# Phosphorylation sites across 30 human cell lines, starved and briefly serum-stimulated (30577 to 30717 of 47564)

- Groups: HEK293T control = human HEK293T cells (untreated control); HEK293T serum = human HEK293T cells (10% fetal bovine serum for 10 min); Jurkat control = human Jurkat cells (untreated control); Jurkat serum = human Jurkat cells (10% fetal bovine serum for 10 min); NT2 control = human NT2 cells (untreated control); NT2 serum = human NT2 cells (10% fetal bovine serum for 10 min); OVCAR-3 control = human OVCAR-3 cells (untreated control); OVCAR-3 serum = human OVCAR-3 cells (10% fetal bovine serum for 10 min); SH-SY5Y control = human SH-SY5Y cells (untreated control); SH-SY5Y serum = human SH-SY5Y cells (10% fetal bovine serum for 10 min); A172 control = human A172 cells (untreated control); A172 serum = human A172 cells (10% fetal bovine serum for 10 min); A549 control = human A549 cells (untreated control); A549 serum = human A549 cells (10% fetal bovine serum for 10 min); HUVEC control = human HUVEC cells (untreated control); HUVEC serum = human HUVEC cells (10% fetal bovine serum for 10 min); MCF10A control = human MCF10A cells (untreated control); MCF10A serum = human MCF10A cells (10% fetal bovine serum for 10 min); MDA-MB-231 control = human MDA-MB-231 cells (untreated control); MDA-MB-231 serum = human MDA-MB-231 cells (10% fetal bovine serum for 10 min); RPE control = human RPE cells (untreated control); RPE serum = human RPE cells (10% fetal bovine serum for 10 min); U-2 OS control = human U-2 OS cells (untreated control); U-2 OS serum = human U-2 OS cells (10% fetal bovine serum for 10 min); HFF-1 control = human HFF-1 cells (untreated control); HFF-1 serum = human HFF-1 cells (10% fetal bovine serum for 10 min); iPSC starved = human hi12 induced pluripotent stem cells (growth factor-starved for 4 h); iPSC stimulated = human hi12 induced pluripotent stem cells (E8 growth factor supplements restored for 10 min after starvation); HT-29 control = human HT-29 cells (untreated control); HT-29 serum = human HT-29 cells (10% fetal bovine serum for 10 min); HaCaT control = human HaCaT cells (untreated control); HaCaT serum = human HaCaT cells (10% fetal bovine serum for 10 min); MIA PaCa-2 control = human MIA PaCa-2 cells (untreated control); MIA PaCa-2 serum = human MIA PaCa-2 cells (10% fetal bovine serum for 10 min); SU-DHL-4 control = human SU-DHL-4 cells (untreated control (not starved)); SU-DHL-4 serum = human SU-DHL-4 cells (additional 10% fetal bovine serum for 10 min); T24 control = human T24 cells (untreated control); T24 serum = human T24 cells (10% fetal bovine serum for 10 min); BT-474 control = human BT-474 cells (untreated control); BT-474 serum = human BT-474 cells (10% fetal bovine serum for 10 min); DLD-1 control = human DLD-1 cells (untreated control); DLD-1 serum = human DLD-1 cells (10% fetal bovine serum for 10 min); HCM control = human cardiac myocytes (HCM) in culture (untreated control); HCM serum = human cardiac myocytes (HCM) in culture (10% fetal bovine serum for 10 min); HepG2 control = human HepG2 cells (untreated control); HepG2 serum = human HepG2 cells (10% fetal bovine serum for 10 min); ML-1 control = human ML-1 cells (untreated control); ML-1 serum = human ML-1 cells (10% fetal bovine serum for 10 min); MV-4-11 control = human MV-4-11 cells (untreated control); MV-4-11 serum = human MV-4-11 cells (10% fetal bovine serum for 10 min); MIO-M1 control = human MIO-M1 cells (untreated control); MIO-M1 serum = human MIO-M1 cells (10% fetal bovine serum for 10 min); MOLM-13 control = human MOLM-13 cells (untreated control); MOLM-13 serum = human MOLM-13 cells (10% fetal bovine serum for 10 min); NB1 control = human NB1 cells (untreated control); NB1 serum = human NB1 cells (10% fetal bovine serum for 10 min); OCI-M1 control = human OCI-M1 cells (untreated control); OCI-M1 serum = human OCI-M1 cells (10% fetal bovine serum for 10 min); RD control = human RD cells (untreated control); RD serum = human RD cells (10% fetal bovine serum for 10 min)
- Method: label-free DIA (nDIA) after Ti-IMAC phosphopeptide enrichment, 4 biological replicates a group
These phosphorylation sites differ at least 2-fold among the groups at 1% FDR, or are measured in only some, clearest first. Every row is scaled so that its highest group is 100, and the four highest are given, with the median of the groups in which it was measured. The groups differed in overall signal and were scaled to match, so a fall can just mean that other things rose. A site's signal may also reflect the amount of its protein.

| Gene | Site | Accession | Description | Levels |
| --- | --- | --- | --- | --- |
| CCDC82 | S329 | Q8N4S0 | Coiled-coil domain-containing protein 82 | U-2 OS serum (100), RD serum (60), U-2 OS control (58), HEK293T serum (42), median of 24 (17) |
| NHSL1 | S851 | Q5SYE7 | NHS-like protein 1 | iPSC stimulated (100), HaCaT serum (98), iPSC starved (93), HUVEC serum (87), median of 18 (56) |
| MAP1A | S1190 | P78559 | Microtubule-associated protein 1A | RD serum (100), A172 control (55), A172 serum (53), RD control (50), median of 10 (39) |
| PPP1R12A | S336 | O14974 | Protein phosphatase 1 regulatory subunit 12A | SU-DHL-4 serum (100), SU-DHL-4 control (88), T24 serum (19), HT-29 serum (3), median of 8 (3) |
| CAMSAP3 | S207 | Q9P1Y5 | Calmodulin-regulated spectrin-associated protein 3 | HepG2 serum (100), HepG2 control (86), BT-474 control (15), OVCAR-3 control (14), median of 14 (8) |
| SYNE2 | S4350 | Q8WXH0 | Nesprin-2 | MCF10A control (100), MCF10A serum (96), SH-SY5Y serum (26), BT-474 control (22), median of 12 (9) |
| RB1 | S919 | P06400 | Retinoblastoma-associated protein | Jurkat control (100), SU-DHL-4 serum (84), T24 serum (82), SU-DHL-4 control (68), median of 12 (33) |
| SIPA1L1 | S1130 | O43166 | Signal-induced proliferation-associated 1-like protein 1 | HFF-1 control (100), OVCAR-3 control (97), OVCAR-3 serum (71), U-2 OS control (68), median of 14 (19) |
| NOTCH3 | S2028 | Q9UM47 | Neurogenic locus notch homolog protein 3 | MIO-M1 control (100), MIA PaCa-2 control (41), MIA PaCa-2 serum (34), HCM control (4), median of 6 (4) |
| MAP1S | Y948 | Q66K74 | Microtubule-associated protein 1S | DLD-1 serum (100), MOLM-13 control (68), MOLM-13 serum (60), NB1 serum (60), median of 14 (21) |
| CSNK1G3 | Y68 | Q9Y6M4 | Casein kinase I isoform gamma-3 | NB1 control (100), NB1 serum (84), A549 serum (3), A549 control (2) |
| GTF3C1 | S1385 | Q12789 | General transcription factor 3C polypeptide 1 | MOLM-13 serum (100), OCI-M1 control (89), MOLM-13 control (78), HepG2 serum (62), median of 26 (28) |
| CLNS1A | Y200 | P54105 | Methylosome subunit pICln | OVCAR-3 serum (100), OVCAR-3 control (97), SU-DHL-4 control (5), SU-DHL-4 serum (2) |
| IRS2 | S1289 | Q9Y4H2 | Insulin receptor substrate 2 | HT-29 control (100), ML-1 control (26), ML-1 serum (21), HT-29 serum (20), median of 6 (20) |
| PYCR1 | S294 | P32322 | Pyrroline-5-carboxylate reductase 1, mitochondrial | HepG2 serum (100), HepG2 control (98), OCI-M1 serum (10), OCI-M1 control (5), median of 6 (5) |
| SLC30A1 | T462 | Q9Y6M5 | Proton-coupled zinc antiporter SLC30A1 | MIA PaCa-2 control (100), iPSC starved (94), MIA PaCa-2 serum (67), iPSC stimulated (64), median of 12 (59) |
| COMMD10 | S20 | Q9Y6G5 | COMM domain-containing protein 10 | HUVEC control (100), HUVEC serum (36), HCM control (35), HFF-1 serum (30), median of 10 (17) |
| NCOR2 | S493 | Q9Y618 | Nuclear receptor corepressor 2 | ML-1 serum (100), ML-1 control (89), T24 serum (56), OCI-M1 control (51), median of 34 (23) |
| HAUS6 | S524 | Q7Z4H7 | HAUS augmin-like complex subunit 6 | A549 serum (100), A549 control (73), HEK293T control (73), SH-SY5Y serum (66), median of 20 (29) |
| SCRIB | Y32 | Q14160 | Protein scribble homolog | OCI-M1 serum (100), MV-4-11 serum (86), MV-4-11 control (51), MOLM-13 serum (42), median of 22 (15) |
| CAVIN1 | S127 | Q6NZI2 | Caveolae-associated protein 1 | HaCaT control (100), HaCaT serum (88), HCM control (52), HFF-1 serum (25), median of 8 (23) |
| SPICE1 | S738 | Q8N0Z3 | Spindle and centriole-associated protein 1 | OVCAR-3 control (100), OVCAR-3 serum (95), BT-474 serum (56), OCI-M1 serum (29), median of 10 (19) |
| JUN | T93 | P05412 | Transcription factor Jun | U-2 OS serum (100), HepG2 control (31), HepG2 serum (28), U-2 OS control (23), median of 8 (17) |
| PDLIM7 | S260 | Q9NR12 | PDZ and LIM domain protein 7 | OVCAR-3 control (100), NT2 control (72), OVCAR-3 serum (3), NT2 serum (1) |
| LARP1B | S327 | Q659C4 | La-related protein 1B | MOLM-13 control (100), MOLM-13 serum (20), ML-1 serum (18), OCI-M1 serum (15), median of 10 (8) |
| SASH1 | S1028 | O94885 | SAM and SH3 domain-containing protein 1 | MOLM-13 control (100), HUVEC serum (75), MOLM-13 serum (61), HUVEC control (60), median of 18 (31) |
| KMT2A | T657 | Q03164 | Histone-lysine N-methyltransferase 2A | HFF-1 serum (100), HaCaT serum (89), MV-4-11 serum (64), MV-4-11 control (43), median of 12 (35) |
| HSPH1 | S496 | Q92598 | Heat shock protein 105 kDa | SU-DHL-4 control (100), SU-DHL-4 serum (44), MOLM-13 serum (42), MOLM-13 control (33), median of 12 (18) |
| MACF1 | S7380 | Q9UPN3 | Microtubule-actin cross-linking factor 1, isoforms 1/2/3/4/5 | T24 serum (100), T24 control (98), HaCaT control (42), MIA PaCa-2 control (39), median of 16 (29) |
| TAOK1 | S417 | Q7L7X3 | Serine/threonine-protein kinase TAO1 | MIO-M1 serum (100), BT-474 control (46), RD serum (43), MIO-M1 control (32), median of 24 (11) |
| CCDC177 | S232 | Q9NQR7 | Coiled-coil domain-containing protein 177 | NB1 control (100), SH-SY5Y control (91), NB1 serum (82), SH-SY5Y serum (76), median of 10 (54) |
| CD22 | S717 | P20273 | B-cell receptor CD22 | SU-DHL-4 control (100), SU-DHL-4 serum (75), ML-1 control (5), ML-1 serum (5), median of 6 (5) |
| AHNAK2 | S3660 | Q8IVF2 | Protein AHNAK2 | HCM control (100), HCM serum (44), MIO-M1 control (35), RPE control (26), median of 10 (16) |
| FGF2 | S242 | P09038 | Fibroblast growth factor 2 | A172 serum (100), A172 control (88), HFF-1 control (65), HFF-1 serum (59), median of 12 (28) |
| PDZRN3 | S882 | Q9UPQ7 | E3 ubiquitin-protein ligase PDZRN3 | HFF-1 control (100), HFF-1 serum (55), HCM control (47), HCM serum (29), median of 6 (29) |
| GCSAM | S120 | Q8N6F7 | Germinal center-associated signaling and motility protein | SU-DHL-4 serum (100), SU-DHL-4 control (96), MCF10A serum (4), MCF10A control (2) |
| PAK6 | S616 | Q9NQU5 | Serine/threonine-protein kinase PAK 6 | HaCaT control (100), HaCaT serum (83), DLD-1 serum (5), HT-29 serum (4), median of 8 (3) |
| MAST4 | S1137 | O15021 | Microtubule-associated serine/threonine-protein kinase 4 | HaCaT control (100), HaCaT serum (93), OCI-M1 serum (83), HUVEC serum (82), median of 16 (60) |
| SRGAP3 | S954 | O43295 | SLIT-ROBO Rho GTPase-activating protein 3 | MCF10A serum (100), MCF10A control (35), HaCaT serum (6), OVCAR-3 serum (5), median of 6 (5) |
| CSNK1D | S361 | P48730 | Casein kinase I isoform delta | HCM control (100), SH-SY5Y serum (39), HCM serum (<1), SH-SY5Y control (<1) |
| NFIB | S215 | O00712 | Nuclear factor 1 B-type | HCM serum (100), HCM control (95), OVCAR-3 control (90), OVCAR-3 serum (64), median of 16 (20) |
| EIF4ENIF1 | S977 | Q9NRA8 | Eukaryotic translation initiation factor 4E transporter | HCM control (100), BT-474 control (37), HCM serum (31), BT-474 serum (17), median of 6 (17) |
| NACA | T1197 | E9PAV3 | Nascent polypeptide-associated complex subunit alpha, muscle-specific form | RD serum (100), RD control (38), MDA-MB-231 control (7), MDA-MB-231 serum (2) |
| PRC1 | S516 | O43663 | Protein regulator of cytokinesis 1 | OVCAR-3 control (100), OVCAR-3 serum (<1) |
| DDX20 | S505 | Q9UHI6 | Probable ATP-dependent RNA helicase DDX20 | iPSC starved (100), iPSC stimulated (66), MOLM-13 serum (6), MOLM-13 control (4), median of 6 (4) |
| AHNAK2 | S1253 | Q8IVF2 | Protein AHNAK2 | ML-1 control (100), HCM serum (46), HCM control (33), ML-1 serum (31), median of 10 (18) |
| AHCTF1 | S1900 | Q8WYP5 | Protein ELYS | MIA PaCa-2 serum (100), MIA PaCa-2 control (71), MDA-MB-231 control (66), MDA-MB-231 serum (50), median of 10 (18) |
| DPYSL5 | S534 | Q9BPU6 | Dihydropyrimidinase-related protein 5 | NT2 serum (100), NT2 control (<1) |
| ASCC2 | S713 | Q9H1I8 | Activating signal cointegrator 1 complex subunit 2 | HaCaT control (100), HaCaT serum (34), SH-SY5Y control (5), SU-DHL-4 control (4), median of 10 (3) |
| TMEM26 | S357 | Q6ZUK4 | Transmembrane protein 26 | ML-1 control (100), ML-1 serum (76), MIO-M1 serum (39), MIO-M1 control (28), median of 12 (11) |
| PLEKHA6 | S472 | Q9Y2H5 | Pleckstrin homology domain-containing family A member 6 | HT-29 serum (100), HT-29 control (89), SH-SY5Y control (73), SH-SY5Y serum (69), median of 18 (43) |
| ARHGAP24 | T393 | Q8N264 | Rho GTPase-activating protein 24 | RPE control (100), RPE serum (70), MCF10A control (<1), MCF10A serum (<1) |
| KSR1 | S194 | Q8IVT5 | Kinase suppressor of Ras 1 | RPE serum (100), RPE control (<1) |
| SPEG | S2323 | Q15772 | Striated muscle preferentially expressed protein kinase | A172 control (100), A172 serum (94), RD control (54), RD serum (39), median of 8 (19) |
| PHF2 | S929 | O75151 | Lysine-specific demethylase PHF2 | T24 serum (100), HaCaT serum (66), Jurkat control (52), HFF-1 serum (49), median of 12 (33) |
| UTRN | S784 | P46939 | Utrophin | HepG2 serum (100), HepG2 control (90), HFF-1 control (66), HFF-1 serum (43), median of 20 (20) |
| HEBP2 | S71 | Q9Y5Z4 | Heme-binding protein 2 | HFF-1 serum (100), HFF-1 control (33), MCF10A serum (25), MIA PaCa-2 serum (22), median of 6 (22) |
| ZPR1 | S190 | O75312 | Zinc finger protein ZPR1 | MV-4-11 serum (100), MCF10A control (79), MV-4-11 control (75), MCF10A serum (61), median of 32 (32) |
| MYBBP1A | S917 | Q9BQG0 | Myb-binding protein 1A | HepG2 serum (100), HepG2 control (66), MIA PaCa-2 control (39), MV-4-11 serum (37), median of 10 (9) |
| EGFR | S1190 | P00533 | Epidermal growth factor receptor | OVCAR-3 serum (100), HaCaT serum (94), OVCAR-3 control (59), HaCaT control (45), median of 10 (14) |
| PRPSAP2 | S219 | O60256 | Phosphoribosyl pyrophosphate synthase-associated protein 2 | RPE control (100), RPE serum (88), A549 serum (63), iPSC starved (58), median of 28 (25) |
| LNX1 | S468 | Q8TBB1 | E3 ubiquitin-protein ligase LNX | DLD-1 control (100), DLD-1 serum (97), BT-474 serum (43), HT-29 control (34), median of 14 (21) |
| TCF12 | S392 | Q99081 | Transcription factor 12 | SH-SY5Y serum (100), SH-SY5Y control (27), HFF-1 serum (22), iPSC stimulated (13), median of 6 (13) |
| SRRM2 | S1124 | Q9UQ35 | Serine/arginine repetitive matrix protein 2 | SU-DHL-4 control (100), HepG2 control (96), HFF-1 control (92), HepG2 serum (92), median of 60 (60) |
| RBM5 | S685 | P52756 | RNA-binding protein 5 | DLD-1 serum (100), HCM serum (94), HepG2 control (80), MIO-M1 serum (46), median of 22 (10) |
| MSX1 | S160 | P28360 | Homeobox protein MSX-1 | HepG2 serum (100), HepG2 control (22), NB1 control (21), NB1 serum (7), median of 10 (2) |
| PRKAG2 | S90 | Q9UGJ0 | 5'-AMP-activated protein kinase subunit gamma-2 | MCF10A serum (100), BT-474 serum (87), MCF10A control (87), HEK293T serum (54), median of 6 (54) |
| HIVEP1 | S918 | P15822 | Zinc finger protein 40 | MDA-MB-231 control (100), BT-474 control (86), A172 control (58), DLD-1 control (50), median of 10 (38) |
| KMT2A | S610 | Q03164 | Histone-lysine N-methyltransferase 2A | T24 serum (100), T24 control (33), OCI-M1 serum (1), OCI-M1 control (1) |
| LIN9 | T304 | Q5TKA1 | Protein lin-9 homolog | U-2 OS serum (100), U-2 OS control (66), MV-4-11 serum (58), MOLM-13 serum (55), median of 16 (28) |
| DSG2 | S1021 | Q14126 | Desmoglein-2 | MCF10A control (100), MCF10A serum (94), iPSC stimulated (79), iPSC starved (74), median of 8 (62) |
| PGD | S129 | P52209 | 6-phosphogluconate dehydrogenase, decarboxylating | A549 control (100), A549 serum (87), ML-1 control (51), ML-1 serum (50), median of 18 (18) |
| PRRC2C | S926 | Q9Y520 | Protein PRRC2C | MOLM-13 serum (100), T24 serum (99), iPSC starved (44), NT2 serum (43), median of 34 (19) |
| RFTN1 | S450 | Q14699 | Raftlin | SU-DHL-4 serum (100), SU-DHL-4 control (79), MIO-M1 serum (39), MIO-M1 control (<1) |
| SRRM2 | T2104 | Q9UQ35 | Serine/arginine repetitive matrix protein 2 | HEK293T control (100), Jurkat control (83), HEK293T serum (80), Jurkat serum (76), median of 60 (51) |
| RASAL2 | S841 | Q9UJF2 | Ras GTPase-activating protein nGAP | HaCaT control (100), HaCaT serum (89), T24 serum (40), T24 control (33), median of 16 (8) |
| MCM5 | S687 | P33992 | DNA replication licensing factor MCM5 | MOLM-13 serum (100), MOLM-13 control (70), HEK293T control (62), OCI-M1 serum (44), median of 8 (18) |
| TNS2 | T1008 | Q63HR2 | Tensin-2 | HFF-1 control (100), MIO-M1 control (53), HFF-1 serum (3), MIO-M1 serum (<1) |
| EIF2A | Y250 | Q9BY44 | Eukaryotic translation initiation factor 2A | MV-4-11 control (100), MV-4-11 serum (89), SU-DHL-4 serum (57), SU-DHL-4 control (54), median of 8 (50) |
| ROCK1 | S576 | Q13464 | Rho-associated protein kinase 1 | OCI-M1 serum (100), SU-DHL-4 serum (74), OCI-M1 control (52), SU-DHL-4 control (44), median of 12 (8) |
| PKM | Y370 | P14618 | Pyruvate kinase PKM | SU-DHL-4 control (100), SU-DHL-4 serum (47), MOLM-13 serum (44), MV-4-11 control (32), median of 18 (18) |
| SRRM1 | S597 | Q8IYB3 | Serine/arginine repetitive matrix protein 1 | SU-DHL-4 control (100), SU-DHL-4 serum (86), NT2 control (83), MIA PaCa-2 serum (79), median of 60 (54) |
| FOXK2 | S381 | Q01167 | Forkhead box protein K2 | A172 serum (100), ML-1 serum (95), MCF10A serum (88), OVCAR-3 serum (77), median of 26 (42) |
| CPNE3 | S476 | O75131 | Copine-3 | DLD-1 serum (100), OVCAR-3 control (93), OVCAR-3 serum (80), MOLM-13 serum (62), median of 6 (62) |
| ASCC3 | S837 | Q8N3C0 | Activating signal cointegrator 1 complex subunit 3 | MCF10A control (100), MCF10A serum (85), SU-DHL-4 control (59), iPSC stimulated (57), median of 42 (19) |
| SH3BGRL3 | S14 | Q9H299 | SH3 domain-binding glutamic acid-rich-like protein 3 | HFF-1 control (100), HFF-1 serum (90), HCM control (85), HCM serum (76), median of 18 (35) |
| HCFC1 | S666 | P51610 | Host cell factor 1 | HT-29 serum (100), HEK293T control (95), HEK293T serum (94), SH-SY5Y control (90), median of 60 (61) |
| EPN3 | S192 | Q9H201 | Epsin-3 | BT-474 serum (100), BT-474 control (97), MCF10A control (31), OVCAR-3 serum (24), median of 6 (24) |
| PELP1 | T21 | Q8IZL8 | Proline-, glutamic acid- and leucine-rich protein 1 | iPSC starved (100), iPSC stimulated (91), A172 control (25), A172 serum (25), median of 6 (25) |
| TMEM131 | S1619 | Q92545 | Transmembrane protein 131 | HCM serum (100), Jurkat control (98), RPE serum (89), Jurkat serum (78), median of 18 (28) |
| ATAD2 | S88 | Q6PL18 | ATPase family AAA domain-containing protein 2 | Jurkat control (100), SU-DHL-4 serum (98), T24 serum (79), OVCAR-3 control (73), median of 14 (23) |
| WIPI1 | S376 | Q5MNZ9 | WD repeat domain phosphoinositide-interacting protein 1 | HFF-1 control (100), HCM control (87), T24 control (80), HCM serum (61), median of 12 (11) |
| ZFC3H1 | S194 | O60293 | Zinc finger C3H1 domain-containing protein | Jurkat control (100), OCI-M1 control (77), OCI-M1 serum (69), SU-DHL-4 control (64), median of 20 (25) |
| NELFB | S557 | Q8WX92 | Negative elongation factor B | MCF10A control (100), HT-29 control (95), HT-29 serum (95), SU-DHL-4 control (91), median of 60 (55) |
| DCBLD1 | Y540 | Q8N8Z6 | Discoidin, CUB and LCCL domain-containing protein 1 | HUVEC control (100), HUVEC serum (93), U-2 OS serum (70), U-2 OS control (67), median of 14 (31) |
| EIF4G1 | S1028 | Q04637 | Eukaryotic translation initiation factor 4 gamma 1 | Jurkat control (100), Jurkat serum (73), OVCAR-3 control (55), OVCAR-3 serum (34), median of 18 (11) |
| RASSF2 | T198 | P50749 | Ras association domain-containing protein 2 | MV-4-11 serum (100), MV-4-11 control (90), MOLM-13 serum (36), SU-DHL-4 control (36), median of 8 (21) |
| PKMYT1 | S40 | Q99640 | Membrane-associated tyrosine- and threonine-specific cdc2-inhibitory kinase | BT-474 serum (100), BT-474 control (56), SH-SY5Y control (55), DLD-1 control (47), median of 30 (12) |
| BCAS3 | S503 | Q9H6U6 | BCAS3 microtubule associated cell migration factor | RPE serum (100), U-2 OS serum (76), HEK293T serum (47), U-2 OS control (2), median of 6 (2) |
| HEATR5B | S1564 | Q9P2D3 | HEAT repeat-containing protein 5B | HCM serum (100), HCM control (75), MCF10A serum (67), HUVEC serum (40), median of 14 (18) |
| MKI67 | T1869 | P46013 | Proliferation marker protein Ki-67 | OVCAR-3 control (100), HaCaT control (100), OVCAR-3 serum (85), T24 serum (73), median of 16 (43) |
| FAM83A | S357 | Q86UY5 | Protein FAM83A | MCF10A serum (100), MCF10A control (53), HaCaT serum (23), HaCaT control (21), median of 6 (21) |
| BAIAP2 | S291 | Q9UQB8 | BAR/IMD domain-containing adapter protein 2 | OVCAR-3 serum (100), U-2 OS serum (32), ML-1 serum (27), OVCAR-3 control (27), median of 12 (15) |
| SYNPO2L | T721 | Q9H987 | Synaptopodin 2-like protein | RD control (100), RD serum (87), HFF-1 serum (72), HFF-1 control (28), median of 6 (28) |
| KHSRP | T703 | Q92945 | Far upstream element-binding protein 2 | NT2 serum (100), NT2 control (25), U-2 OS control (1), U-2 OS serum (1) |
| ZC3H3 | S917 | Q8IXZ2 | Zinc finger CCCH domain-containing protein 3 | HEK293T control (100), BT-474 control (79), BT-474 serum (74), A549 control (52), median of 14 (19) |
| NCAPD3 | S1357 | P42695 | Condensin-2 complex subunit D3 | HEK293T control (100), HEK293T serum (95), T24 control (83), T24 serum (81), median of 24 (31) |
| XPC | T349 | Q01831 | DNA repair protein complementing XP-C cells | MIO-M1 control (100), MIO-M1 serum (95), T24 control (85), HEK293T control (75), median of 8 (69) |
| CABP1 | S176 | Q9NZU7 | Calcium-binding protein 1 | NT2 control (100), NT2 serum (90), iPSC stimulated (17), iPSC starved (16), median of 8 (8) |
| SNRNP200 | S225 | O75643 | U5 small nuclear ribonucleoprotein 200 kDa helicase | SU-DHL-4 serum (100), T24 serum (96), T24 control (72), MIA PaCa-2 serum (61), median of 16 (13) |
| PEBP1 | Y81 | P30086 | Phosphatidylethanolamine-binding protein 1 | BT-474 control (100), HepG2 serum (87), BT-474 serum (84), MV-4-11 serum (46), median of 12 (22) |
| PAPSS2 | S577 | O95340 | Bifunctional 3'-phosphoadenosine 5'-phosphosulfate synthase 2 | HCM control (100), HCM serum (98), HUVEC serum (23), DLD-1 control (14), median of 8 (13) |
| DENND3 | T509 | A2RUS2 | DENN domain-containing protein 3 | HEK293T serum (100), DLD-1 serum (85), iPSC stimulated (57), MOLM-13 serum (49), median of 24 (15) |
| SSX2IP | S536 | Q9Y2D8 | Afadin- and alpha-actinin-binding protein | OVCAR-3 control (100), OVCAR-3 serum (82), MIO-M1 serum (80), HCM control (60), median of 16 (35) |
| RABL6 | S641 | Q3YEC7 | Rab-like protein 6 | Jurkat serum (100), Jurkat control (38), MV-4-11 serum (16), MV-4-11 control (12), median of 16 (6) |
| SKIL | S452 | P12757 | Ski-like protein | iPSC stimulated (100), iPSC starved (92), HUVEC serum (44), HUVEC control (34), median of 8 (25) |
| PREX1 | S834 | Q8TCU6 | Phosphatidylinositol 3,4,5-trisphosphate-dependent Rac exchanger 1 protein | MV-4-11 serum (100), MOLM-13 serum (75), BT-474 serum (61), BT-474 control (54), median of 8 (53) |
| HNRNPH2 | S282 | P55795 | Heterogeneous nuclear ribonucleoprotein H2 | MV-4-11 serum (100), MV-4-11 control (63), MOLM-13 control (48), Jurkat serum (17), median of 8 (11) |
| TANC1 | S305 | Q9C0D5 | Protein TANC1 | NB1 control (100), RD control (48), RPE control (18), RPE serum (7), median of 10 (3) |
| RXYLT1 | S443 | Q9Y2B1 | Ribitol-5-phosphate xylosyltransferase 1 | HepG2 control (100), HepG2 serum (96), HCM control (21), HCM serum (14), median of 6 (14) |
| TRPS1 | S14 | Q9UHF7 | Zinc finger transcription factor Trps1 | HCM serum (100), MIO-M1 serum (46), HCM control (34), BT-474 control (34), median of 8 (23) |
| SMCR8 | S421 | Q8TEV9 | Guanine nucleotide exchange protein SMCR8 | SH-SY5Y control (100), MV-4-11 serum (88), SH-SY5Y serum (82), MV-4-11 control (82), median of 12 (30) |
| SLX4 | T1291 | Q8IY92 | Structure-specific endonuclease subunit SLX4 | MV-4-11 control (100), MV-4-11 serum (100), OCI-M1 control (93), OCI-M1 serum (77), median of 20 (31) |
| JAZF1 | S234 | Q86VZ6 | Juxtaposed with another zinc finger protein 1 | A172 serum (100), HCM serum (96), HFF-1 serum (79), ML-1 serum (67), median of 22 (14) |
| DSN1 | S28 | Q9H410 | Kinetochore-associated protein DSN1 homolog | Jurkat serum (100), MOLM-13 serum (65), U-2 OS serum (63), OCI-M1 serum (62), median of 30 (26) |
| HMGN1 | S7 | P05114 | Non-histone chromosomal protein HMG-14 | SU-DHL-4 serum (100), T24 serum (92), SU-DHL-4 control (62), T24 control (51), median of 14 (12) |
| AIP | S43 | O00170 | AH receptor-interacting protein | Jurkat control (100), MOLM-13 control (94), Jurkat serum (75), SU-DHL-4 serum (48), median of 12 (24) |
| ANKRD36 | S1033 | A6QL64 | Ankyrin repeat domain-containing protein 36A | Jurkat serum (100), Jurkat control (88), HEK293T serum (46), MDA-MB-231 serum (37), median of 16 (29) |
| DAG1 | Y892 | Q14118 | Dystroglycan 1 | NT2 serum (100), iPSC stimulated (91), MDA-MB-231 control (90), HaCaT serum (70), median of 20 (32) |
| SPEN | S2366 | Q96T58 | Msx2-interacting protein | SU-DHL-4 serum (100), OCI-M1 control (93), OCI-M1 serum (93), HEK293T serum (86), median of 30 (44) |
| KDELR3 | S209 | O43731 | ER lumen protein-retaining receptor 3 | ML-1 control (100), ML-1 serum (89), HepG2 serum (81), HepG2 control (77), median of 10 (15) |
| SKI | S343 | P12755 | Ski oncogene | MIA PaCa-2 control (100), HaCaT control (78), HEK293T control (68), MIA PaCa-2 serum (61), median of 18 (26) |
| FRMD4B | S926 | Q9Y2L6 | FERM domain-containing protein 4B | NB1 control (100), HT-29 serum (96), HT-29 control (78), OVCAR-3 control (53), median of 16 (28) |
| CROCC | S2005 | Q5TZA2 | Rootletin | MIO-M1 serum (100), RPE serum (81), HFF-1 serum (29), HFF-1 control (26), median of 18 (10) |
| EEF1D | S133 | P29692 | Elongation factor 1-delta | MDA-MB-231 serum (100), HaCaT control (91), MDA-MB-231 control (88), HaCaT serum (84), median of 60 (42) |
| STEAP2 | S194 | Q8NFT2 | Metalloreductase STEAP2 | HCM control (100), HCM serum (55), MCF10A serum (30), MCF10A control (25), median of 12 (8) |
| FN1 | S2432 | P02751 | Fibronectin | HCM serum (100), HFF-1 control (84), HCM control (67), HFF-1 serum (63), median of 6 (63) |
| SRRM2 | S2018 | Q9UQ35 | Serine/arginine repetitive matrix protein 2 | NT2 control (100), HEK293T control (86), T24 serum (60), SU-DHL-4 control (60), median of 38 (25) |
| TJP1 | Y389 | Q07157 | Tight junction protein 1 | iPSC stimulated (100), iPSC starved (100), DLD-1 control (99), HUVEC serum (84), median of 16 (54) |
| SALL1 | S854 | Q9NSC2 | Sal-like protein 1 | NT2 serum (100), iPSC starved (95), NT2 control (83), iPSC stimulated (83), median of 8 (81) |
| SAMHD1 | S278 | Q9Y3Z3 | Deoxynucleoside triphosphate triphosphohydrolase SAMHD1 | MV-4-11 serum (100), MV-4-11 control (86), MOLM-13 serum (36), MOLM-13 control (25), median of 12 (12) |